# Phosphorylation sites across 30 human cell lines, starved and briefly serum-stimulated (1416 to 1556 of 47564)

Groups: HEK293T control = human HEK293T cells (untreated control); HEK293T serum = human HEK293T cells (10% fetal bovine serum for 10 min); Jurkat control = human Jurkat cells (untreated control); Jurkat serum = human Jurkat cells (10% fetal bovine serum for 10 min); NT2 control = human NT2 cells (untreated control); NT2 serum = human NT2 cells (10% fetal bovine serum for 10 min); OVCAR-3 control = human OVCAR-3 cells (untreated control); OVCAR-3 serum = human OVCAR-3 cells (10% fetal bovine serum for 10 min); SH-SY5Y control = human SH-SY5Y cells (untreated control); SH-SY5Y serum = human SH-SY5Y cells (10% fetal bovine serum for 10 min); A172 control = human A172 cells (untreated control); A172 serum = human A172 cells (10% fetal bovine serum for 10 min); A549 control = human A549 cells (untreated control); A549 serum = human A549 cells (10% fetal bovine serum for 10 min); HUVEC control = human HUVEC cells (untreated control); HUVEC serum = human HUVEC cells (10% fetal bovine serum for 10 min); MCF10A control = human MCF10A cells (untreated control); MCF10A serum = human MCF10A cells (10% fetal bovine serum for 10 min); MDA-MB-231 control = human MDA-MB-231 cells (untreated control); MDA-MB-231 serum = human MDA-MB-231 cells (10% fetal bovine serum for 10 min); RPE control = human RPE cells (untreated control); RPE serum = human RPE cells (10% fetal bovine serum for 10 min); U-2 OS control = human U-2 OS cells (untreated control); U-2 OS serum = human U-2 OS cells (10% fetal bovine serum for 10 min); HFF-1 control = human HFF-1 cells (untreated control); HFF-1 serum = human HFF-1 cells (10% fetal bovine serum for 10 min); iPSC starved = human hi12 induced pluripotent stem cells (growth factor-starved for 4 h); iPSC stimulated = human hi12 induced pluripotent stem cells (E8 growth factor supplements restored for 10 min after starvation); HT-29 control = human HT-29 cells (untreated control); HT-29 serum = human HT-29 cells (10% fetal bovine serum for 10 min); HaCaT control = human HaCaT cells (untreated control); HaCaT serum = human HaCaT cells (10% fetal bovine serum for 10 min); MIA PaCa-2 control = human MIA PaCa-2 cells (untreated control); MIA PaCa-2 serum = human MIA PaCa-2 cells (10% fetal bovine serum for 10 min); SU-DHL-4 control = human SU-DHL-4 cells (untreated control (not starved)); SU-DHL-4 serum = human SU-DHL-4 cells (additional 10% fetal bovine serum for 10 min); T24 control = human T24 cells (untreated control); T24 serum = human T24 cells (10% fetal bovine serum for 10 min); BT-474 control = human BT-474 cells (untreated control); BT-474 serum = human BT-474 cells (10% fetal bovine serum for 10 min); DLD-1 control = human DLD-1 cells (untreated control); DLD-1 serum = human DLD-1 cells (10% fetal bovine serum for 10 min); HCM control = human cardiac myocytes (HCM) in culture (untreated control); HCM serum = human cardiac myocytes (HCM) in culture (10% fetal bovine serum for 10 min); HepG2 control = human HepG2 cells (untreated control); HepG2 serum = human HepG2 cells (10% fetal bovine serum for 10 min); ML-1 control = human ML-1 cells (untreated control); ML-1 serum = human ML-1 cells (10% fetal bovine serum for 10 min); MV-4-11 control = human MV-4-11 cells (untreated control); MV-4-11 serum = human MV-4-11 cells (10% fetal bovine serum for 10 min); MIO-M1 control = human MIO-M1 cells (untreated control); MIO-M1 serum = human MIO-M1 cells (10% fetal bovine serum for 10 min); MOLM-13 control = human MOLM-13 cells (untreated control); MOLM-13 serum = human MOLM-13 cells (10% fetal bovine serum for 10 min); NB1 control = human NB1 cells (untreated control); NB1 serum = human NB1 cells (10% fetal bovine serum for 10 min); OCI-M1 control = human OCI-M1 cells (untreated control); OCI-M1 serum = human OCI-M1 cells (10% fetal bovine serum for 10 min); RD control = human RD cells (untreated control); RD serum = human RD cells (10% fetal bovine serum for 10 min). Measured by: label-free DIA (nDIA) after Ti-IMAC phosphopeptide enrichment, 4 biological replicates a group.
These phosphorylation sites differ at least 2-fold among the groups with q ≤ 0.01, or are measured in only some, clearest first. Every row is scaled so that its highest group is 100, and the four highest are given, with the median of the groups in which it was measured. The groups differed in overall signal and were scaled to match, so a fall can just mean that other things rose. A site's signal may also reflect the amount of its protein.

PRRC2B S563 [Q5JSZ5] [T24 serum (100), HaCaT control (88), T24 control (83), NT2 control (80), median of 56 (16)]
HSPB6 S59 [O14558] [HCM serum (100), HCM control (86), HFF-1 serum (11), HFF-1 control (6), median of 10 (<1)]
PARD3 Y1127 [Q8TEW0] [MCF10A control (100), DLD-1 serum (74), DLD-1 control (71), MCF10A serum (65), median of 46 (6)]
DAB2 S394 [P98082] [HFF-1 control (100), HUVEC control (44), HFF-1 serum (41), HCM control (38), median of 24 (6)]
TBC1D5 S44 [Q92609] [HFF-1 serum (100), MV-4-11 serum (67), HUVEC serum (67), MV-4-11 control (53), median of 28 (17)]
AHNAK S947 [Q09666] [HFF-1 serum (100), MIO-M1 serum (79), HCM serum (57), HFF-1 control (51), median of 36 (13)]
NCOA7 S441 [Q8NI08] [SU-DHL-4 serum (100), T24 serum (58), SU-DHL-4 control (57), OVCAR-3 serum (53), median of 38 (2)]
RIC1 S1037 [Q4ADV7] [HFF-1 serum (100), HCM serum (76), MCF10A serum (45), HUVEC serum (38), median of 60 (5)]
MKI67 S1376 [P46013] [DLD-1 control (100), OCI-M1 control (96), A549 control (90), HaCaT control (89), median of 60 (29)]
R3HDM1 S111 [Q15032] [HCM serum (100), NB1 serum (78), HCM control (63), RPE serum (60), median of 52 (19)]
ARHGAP10 S591 [A1A4S6] [RPE control (100), HFF-1 control (96), HCM control (87), HUVEC control (82), median of 58 (19)]
SH2B3 S103 [Q9UQQ2] [MDA-MB-231 serum (100), MDA-MB-231 control (84), HUVEC serum (40), HUVEC control (38), median of 46 (4)]
PAK2 S381 [Q13177] [SU-DHL-4 control (100), SU-DHL-4 serum (79), MOLM-13 serum (35), MOLM-13 control (29), median of 56 (<1)]
FLVCR1 S536 [Q9Y5Y0] [NT2 control (100), HaCaT control (98), NB1 control (69), NB1 serum (64), median of 28 (29)]
LMNA S533 [P02545] [HFF-1 control (100), HFF-1 serum (99), HUVEC control (50), MCF10A control (50), median of 52 (21)]
TBC1D5 S541 [Q92609] [Jurkat control (100), HCM serum (84), MIA PaCa-2 serum (83), MIO-M1 serum (83), median of 56 (23)]
BUB1B S670 [O60566] [iPSC starved (100), iPSC stimulated (99), NT2 control (83), NT2 serum (74), median of 60 (27)]
NES S398 [P48681] [HUVEC control (100), HFF-1 control (81), RD serum (80), RD control (78), median of 26 (17)]
PKP4 S447 [Q99569] [HFF-1 serum (100), A549 serum (60), HFF-1 control (52), HepG2 serum (45), median of 60 (15)]
DST S3968 [Q03001] [A172 serum (100), A172 control (99), HFF-1 control (65), HFF-1 serum (58), median of 58 (17)]
TRPS1 S216 [Q9UHF7] [BT-474 serum (100), BT-474 control (97), OVCAR-3 serum (49), U-2 OS serum (47), median of 42 (14)]
AKAP12 S1395 [Q02952] [HCM control (100), HCM serum (67), OVCAR-3 control (44), OVCAR-3 serum (42), median of 42 (12)]
CGN S137 [Q9P2M7] [HT-29 control (100), HT-29 serum (97), iPSC starved (67), OVCAR-3 control (59), median of 48 (7)]
TACC2 S2226 [O95359] [HaCaT control (100), HaCaT serum (91), MCF10A control (63), MCF10A serum (49), median of 58 (14)]
RPS5 S142 [P46782] [HepG2 control (100), HepG2 serum (99), MOLM-13 serum (70), MOLM-13 control (67), median of 50 (4)]
SHANK2 S446 [Q9UPX8] [A549 serum (100), A549 control (99), BT-474 control (94), BT-474 serum (89), median of 40 (4)]
KNOP1 S111 [Q1ED39] [iPSC stimulated (100), iPSC starved (91), NT2 control (40), NT2 serum (38), median of 38 (8)]
PRICKLE2 S740 [Q7Z3G6] [HFF-1 control (100), MIO-M1 control (88), A172 control (85), RPE control (69), median of 36 (14)]
EIF4A1 T158 [P60842] [OCI-M1 control (100), OCI-M1 serum (92), MOLM-13 serum (88), MOLM-13 control (82), median of 50 (1)]
DNAJC6 S709 [O75061] [OCI-M1 control (100), OCI-M1 serum (97), SH-SY5Y serum (30), SH-SY5Y control (26), median of 28 (<1)]
JCAD S757 [Q9P266] [HFF-1 control (100), HUVEC control (63), HFF-1 serum (59), HUVEC serum (53), median of 42 (4)]
PLEC S4675 [Q15149] [HCM control (100), HCM serum (75), HFF-1 control (50), MCF10A control (34), median of 32 (3)]
PALM3 T151 [A6NDB9] [iPSC stimulated (100), iPSC starved (93), U-2 OS serum (83), U-2 OS control (78), median of 32 (5)]
ADGRE5 S831 [P48960] [MOLM-13 serum (100), MV-4-11 control (99), MDA-MB-231 serum (99), MV-4-11 serum (96), median of 50 (17)]
YAP1 S367 [P46937] [HFF-1 serum (100), HCM serum (51), RPE serum (45), HFF-1 control (44), median of 52 (16)]
TNIK S570 [Q9UKE5] [HCM serum (100), HCM control (52), HFF-1 serum (38), HEK293T serum (33), median of 44 (10)]
PDLIM2 S197 [Q96JY6] [U-2 OS serum (100), MCF10A serum (98), HCM serum (97), MCF10A control (90), median of 52 (10)]
MAP2 S1155 [P11137] [NB1 serum (100), NB1 control (98), RD serum (47), RD control (45), median of 36 (9)]
AHNAK S5393 [Q09666] [HFF-1 serum (100), HFF-1 control (40), HCM serum (34), RPE serum (26), median of 36 (8)]
LPXN S267 [O60711] [SU-DHL-4 control (100), SU-DHL-4 serum (86), MV-4-11 serum (82), MV-4-11 control (75), median of 24 (2)]
STK10 S514 [O94804] [HFF-1 serum (100), HFF-1 control (97), MDA-MB-231 serum (55), MIO-M1 serum (39), median of 52 (17)]
SYN1 S551 and/or S553 [P17600] [NB1 control (100), NB1 serum (99), NT2 control (27), NT2 serum (23), median of 24 (<1)]
POM121C S935 [A8CG34] [MIO-M1 serum (100), HFF-1 serum (86), RPE serum (66), HCM serum (64), median of 54 (15)]
RERE S594 [Q9P2R6] [SH-SY5Y control (100), OVCAR-3 serum (89), OVCAR-3 control (82), SH-SY5Y serum (78), median of 56 (27)]
BAG3 S377 [O95817] [MIO-M1 serum (100), RPE serum (96), RPE control (77), A172 serum (75), median of 60 (23)]
PBXIP1 S469 [Q96AQ6] [HFF-1 control (100), HFF-1 serum (67), HCM serum (63), HCM control (60), median of 32 (2)]
SEMA4C S772 [Q9C0C4] [RD control (100), HepG2 control (76), RD serum (60), HepG2 serum (55), median of 50 (4)]
ARHGAP29 S171 [Q52LW3] [OVCAR-3 control (100), MDA-MB-231 control (63), HUVEC serum (59), HUVEC control (58), median of 52 (10)]
TRIOBP S1796 [Q9H2D6] [RPE serum (100), HFF-1 serum (59), HUVEC serum (34), RPE control (33), median of 58 (2)]
PPP1R9B S192 [Q96SB3] [BT-474 control (100), BT-474 serum (72), MIA PaCa-2 control (48), SH-SY5Y control (44), median of 52 (11)]
PKD2 S829 [Q13563] [HFF-1 control (100), RPE control (87), HFF-1 serum (78), RPE serum (70), median of 56 (8)]
PLIN3 S138 [O60664] [HFF-1 serum (100), HFF-1 control (71), HCM serum (62), RPE control (25), median of 54 (4)]
LUZP1 S932 [Q86V48] [HT-29 control (100), HT-29 serum (63), NT2 control (58), HaCaT control (56), median of 58 (3)]
BOD1L1 T1354 [Q8NFC6] [NT2 control (100), iPSC starved (86), iPSC stimulated (77), HEK293T control (72), median of 50 (20)]
SPATS2L S135 [Q9NUQ6] [HCM serum (100), RD serum (64), RD control (59), HCM control (55), median of 40 (4)]
ARHGAP12 S103 [Q8IWW6] [HFF-1 control (100), HT-29 control (100), A549 control (91), HT-29 serum (83), median of 60 (23)]
TRMT61A S46 [Q96FX7] [SU-DHL-4 control (100), SU-DHL-4 serum (73), T24 control (57), HaCaT serum (51), median of 60 (4)]
SSH1 S834 [Q8WYL5] [HFF-1 serum (100), HCM serum (87), RPE serum (66), ML-1 serum (40), median of 48 (2)]
SOS1 S1229 [Q07889] [OCI-M1 serum (100), HepG2 serum (89), HCM serum (75), HCM control (72), median of 58 (11)]
RIPOR2 S573 [Q9Y4F9] [SU-DHL-4 serum (100), SU-DHL-4 control (85), HFF-1 serum (75), RD serum (22), median of 28 (4)]
ARHGEF12 S337 [Q9NZN5] [BT-474 serum (100), BT-474 control (97), HFF-1 serum (20), HFF-1 control (18), median of 30 (4)]
SPEN T1633 [Q96T58] [HEK293T control (100), HEK293T serum (99), Jurkat serum (40), A549 serum (38), median of 56 (16)]
MAP1B S1252 [P46821] [A172 control (100), MIO-M1 control (94), NB1 control (93), A549 control (92), median of 48 (23)]
ADD1 S436 [P35611] [HCM serum (100), HCM control (84), ML-1 serum (57), ML-1 control (54), median of 46 (15)]
TLE3 T334 [Q04726] [BT-474 control (100), BT-474 serum (97), SH-SY5Y control (60), SH-SY5Y serum (56), median of 58 (19)]
ZNF521 S273 [Q96K83] [MOLM-13 control (100), RD control (66), RD serum (55), MOLM-13 serum (49), median of 26 (4)]
IRS1 S636 [P35568] [HCM serum (100), HFF-1 serum (99), HCM control (77), RD serum (54), median of 50 (9)]
DIAPH3 S624 [Q9NSV4] [MDA-MB-231 control (100), MDA-MB-231 serum (80), iPSC starved (35), A549 control (34), median of 50 (12)]
EPB41L5 S550 [Q9HCM4] [ML-1 control (100), ML-1 serum (95), HUVEC control (83), HCM control (79), median of 40 (8)]
SIK1B S435 [A0A0B4J2F2] [RPE control (100), ML-1 control (100), A549 serum (53), MCF10A control (49), median of 42 (3)]
PDE7A S113 [Q13946] [MV-4-11 control (100), MV-4-11 serum (93), NB1 control (71), MCF10A control (54), median of 30 (11)]
FAM171A1 S544 [Q5VUB5] [HepG2 control (100), HepG2 serum (58), A172 control (48), RPE control (36), median of 46 (2)]
RAB44 S509 [Q7Z6P3] [MOLM-13 serum (100), MOLM-13 control (98), MV-4-11 serum (94), MV-4-11 control (84), median of 8 (3)]
MAST4 S266 [O15021] [MCF10A serum (100), RPE serum (93), HUVEC serum (69), HUVEC control (61), median of 44 (6)]
MAST2 S1337 [Q6P0Q8] [MIA PaCa-2 serum (100), HFF-1 control (82), MCF10A control (68), MIA PaCa-2 control (63), median of 36 (5)]
ADGRG1 S678 [Q9Y653] [ML-1 serum (100), ML-1 control (87), OVCAR-3 control (23), OVCAR-3 serum (14), median of 30 (2)]
TNK1 S502 [Q13470] [HaCaT control (100), HaCaT serum (98), BT-474 serum (77), BT-474 control (73), median of 44 (17)]
MAP4K2 S385 [Q12851] [HUVEC serum (100), A172 serum (80), U-2 OS serum (69), A172 control (67), median of 38 (11)]
MAST4 S1384 [O15021] [MCF10A control (100), HaCaT serum (46), HaCaT control (44), MCF10A serum (43), median of 38 (2)]
KIF1A S1337 [Q12756] [iPSC starved (100), iPSC stimulated (98), BT-474 control (92), BT-474 serum (74), median of 32 (15)]
PTPN21 S492 [Q16825] [HFF-1 control (100), HFF-1 serum (83), RPE control (59), HUVEC control (53), median of 48 (19)]
ITGA3 S1042 [P26006] [RPE serum (100), A172 serum (82), RPE control (74), A172 control (60), median of 30 (8)]
PRICKLE2 S731 [Q7Z3G6] [HCM serum (100), MIO-M1 serum (89), HCM control (66), MIO-M1 control (28), median of 38 (7)]
AIFM1 T105 [O95831] [OCI-M1 control (100), OCI-M1 serum (81), MOLM-13 control (33), MOLM-13 serum (30), median of 12 (17)]
KRT5 S77 [P13647] [HaCaT control (100), HaCaT serum (82), MCF10A control (57), MCF10A serum (44), median of 10 (<1)]
CAST S133 [P20810] [MIO-M1 serum (100), HaCaT serum (96), MCF10A serum (66), MCF10A control (64), median of 58 (6)]
SNAPC4 S1224 [Q5SXM2] [NT2 control (100), HaCaT control (97), HEK293T control (92), HaCaT serum (78), median of 54 (10)]
SALL2 S222 [Q9Y467] [iPSC stimulated (100), iPSC starved (81), NT2 control (28), NT2 serum (26), median of 32 (1)]
PARD3 S715 [Q8TEW0] [MCF10A serum (100), U-2 OS serum (87), A549 serum (82), RPE serum (78), median of 50 (32)]
TSC22D4 S123 [Q9Y3Q8] [SU-DHL-4 serum (100), MIO-M1 control (92), SH-SY5Y control (90), SH-SY5Y serum (90), median of 50 (21)]
IL10RB S304 [Q08334] [SU-DHL-4 serum (100), SU-DHL-4 control (98), MV-4-11 serum (98), MV-4-11 control (97), median of 26 (9)]
RICTOR T1402 [Q6R327] [HepG2 control (100), ML-1 control (85), ML-1 serum (76), HepG2 serum (74), median of 54 (20)]
MKI67 S1937 [P46013] [HaCaT control (100), HaCaT serum (98), OVCAR-3 control (83), MIA PaCa-2 serum (83), median of 60 (34)]
SYNM S429 [O15061] [NB1 control (100), NB1 serum (93), ML-1 control (73), MIO-M1 control (71), median of 36 (17)]
CCDC9B S193 [Q6ZUT6] [HaCaT control (100), HaCaT serum (60), T24 control (33), T24 serum (29), median of 36 (<1)]
ZYX S259 [Q15942] [OVCAR-3 control (100), HUVEC control (91), OVCAR-3 serum (69), HFF-1 control (55), median of 58 (12)]
SNX14 S485 [Q9Y5W7] [ML-1 serum (100), HCM serum (48), MIO-M1 serum (47), ML-1 control (31), median of 46 (9)]
SEPTIN9 T142 [Q9UHD8] [HFF-1 control (100), HCM control (41), RPE control (38), HUVEC control (29), median of 54 (9)]
TBC1D4 T642 [O60343] [HepG2 serum (100), HaCaT serum (91), MIO-M1 control (77), BT-474 control (74), median of 48 (11)]
LRCH4 S281 [O75427] [MOLM-13 control (100), MOLM-13 serum (84), MV-4-11 serum (77), SU-DHL-4 control (59), median of 48 (12)]
ADNP S98 [Q9H2P0] [OVCAR-3 control (100), HaCaT control (98), OVCAR-3 serum (90), T24 serum (89), median of 50 (6)]
SLF2 S444 [Q8IX21] [RD serum (100), RD control (96), SH-SY5Y serum (71), NB1 serum (66), median of 44 (19)]
SMCR8 S790 [Q8TEV9] [NB1 control (100), NB1 serum (88), MV-4-11 control (15), MCF10A control (13), median of 40 (4)]
MAP2 T427 [P11137] [NB1 serum (100), NB1 control (97), RD control (55), RD serum (55), median of 26 (8)]
PLEC S4626 [Q15149] [HFF-1 serum (100), MCF10A control (91), HFF-1 control (82), MCF10A serum (71), median of 60 (17)]
PHKA2 S1015 [P46019] [SU-DHL-4 control (100), MIA PaCa-2 serum (95), SU-DHL-4 serum (86), MIA PaCa-2 control (65), median of 60 (17)]
NFATC2 S236 [Q13469] [SU-DHL-4 control (100), SU-DHL-4 serum (87), HepG2 serum (36), HepG2 control (28), median of 38 (3)]
SOX13 S386 [Q9UN79] [iPSC starved (100), iPSC stimulated (93), HaCaT serum (52), HaCaT control (51), median of 44 (11)]
PHLDB1 S971 [Q86UU1] [HFF-1 control (100), HUVEC control (76), HFF-1 serum (74), RPE control (59), median of 54 (18)]
GAREM1 S614 [Q9H706] [MCF10A control (100), SH-SY5Y serum (78), HCM serum (77), MCF10A serum (76), median of 34 (6)]
DDX46 S346 [Q7L014] [SU-DHL-4 control (100), SU-DHL-4 serum (81), MOLM-13 serum (51), MOLM-13 control (48), median of 32 (3)]
POLR1G S285 [O15446] [iPSC starved (100), NT2 serum (96), iPSC stimulated (94), NT2 control (88), median of 60 (28)]
SYTL3 S185 [Q4VX76] [RD control (100), RD serum (81), NB1 control (32), BT-474 control (21), median of 44 (1)]
TBC1D9B S463 [Q66K14] [Jurkat control (100), T24 serum (62), T24 control (62), MIA PaCa-2 control (58), median of 46 (9)]
TNS1 S570 [Q9HBL0] [HFF-1 serum (100), HCM serum (49), RPE serum (36), HCM control (27), median of 30 (2)]
NFIB S328 [O00712] [OVCAR-3 control (100), OVCAR-3 serum (79), HCM control (77), SH-SY5Y control (61), median of 44 (18)]
CDKL5 S720 [O76039] [NT2 control (100), NT2 serum (89), iPSC starved (84), HFF-1 control (82), median of 54 (16)]
MLPH S484 [Q9BV36] [BT-474 control (100), BT-474 serum (90), A549 control (19), A549 serum (14), median of 20 (2)]
IRF2BPL S519 [Q9H1B7] [T24 control (100), RPE control (74), OVCAR-3 control (66), RPE serum (58), median of 52 (3)]
TSEN54 S76 [Q7Z6J9] [RD serum (100), RD control (92), HepG2 serum (62), HepG2 control (60), median of 48 (8)]
ZDHHC8 S606 [Q9ULC8] [HFF-1 control (100), ML-1 control (47), MCF10A control (47), HCM control (41), median of 52 (11)]
ZYX S15 [Q15942] [HFF-1 serum (100), HUVEC serum (57), HCM serum (40), RPE serum (39), median of 50 (8)]
CLN6 S31 [Q9NWW5] [HaCaT serum (100), SU-DHL-4 serum (95), MIA PaCa-2 serum (93), SU-DHL-4 control (93), median of 36 (2)]
SCARF2 S687 [Q96GP6] [HFF-1 serum (100), MIO-M1 serum (80), HFF-1 control (79), MIO-M1 control (60), median of 40 (8)]
IRF2BP2 S399 [Q7Z5L9] [HepG2 control (100), HepG2 serum (81), MCF10A control (27), A549 control (27), median of 46 (6)]
FKBP15 S1024 [Q5T1M5] [ML-1 serum (100), MCF10A serum (67), ML-1 control (60), T24 serum (58), median of 54 (11)]
YJU2B S40 [P13994] [OCI-M1 control (100), OCI-M1 serum (86), MV-4-11 control (17), MV-4-11 serum (10), median of 36 (2)]
PAG1 S239 [Q9NWQ8] [SU-DHL-4 serum (100), SU-DHL-4 control (82), RD control (54), RD serum (35), median of 24 (5)]
TC2N S174 [Q8N9U0] [BT-474 control (100), BT-474 serum (99), HT-29 serum (33), MCF10A control (28), median of 20 (9)]
MAP7 S161 [Q14244] [HT-29 control (100), HT-29 serum (90), BT-474 serum (53), BT-474 control (51), median of 28 (11)]
UNC5B S528 [Q8IZJ1] [NB1 serum (100), NB1 control (59), HaCaT serum (46), HaCaT control (29), median of 40 (2)]
AKAP12 S505 [Q02952] [HCM control (100), HCM serum (83), HUVEC control (44), HFF-1 control (42), median of 38 (10)]
IL6ST S667 [P40189] [HCM serum (100), HCM control (94), HFF-1 control (76), HFF-1 serum (56), median of 54 (4)]
TOP2B S1466 [Q02880] [Jurkat serum (100), A172 serum (91), HUVEC serum (85), iPSC stimulated (84), median of 58 (26)]
SIPA1L3 S1534 [O60292] [OVCAR-3 control (100), OVCAR-3 serum (88), A549 control (52), BT-474 control (52), median of 30 (11)]
BASP1 T196 [P80723] [T24 control (100), T24 serum (75), HUVEC control (65), HUVEC serum (57), median of 42 (25)]
JUP S665 [P14923] [HaCaT serum (100), HaCaT control (97), MCF10A control (75), HT-29 serum (71), median of 54 (11)]
DOCK7 S896 [Q96N67] [HFF-1 serum (100), HCM serum (95), RPE serum (85), MIO-M1 serum (40), median of 32 (12)]
RAPH1 S894 [Q70E73] [RPE control (100), HCM control (99), HFF-1 control (99), RD control (92), median of 54 (25)]
ILF3 T504 [Q12906] [MIA PaCa-2 serum (100), HepG2 serum (83), HepG2 control (78), iPSC stimulated (73), median of 56 (40)]
WDR47 S312 [O94967] [HUVEC control (100), RPE control (93), NB1 serum (84), NB1 control (83), median of 48 (13)]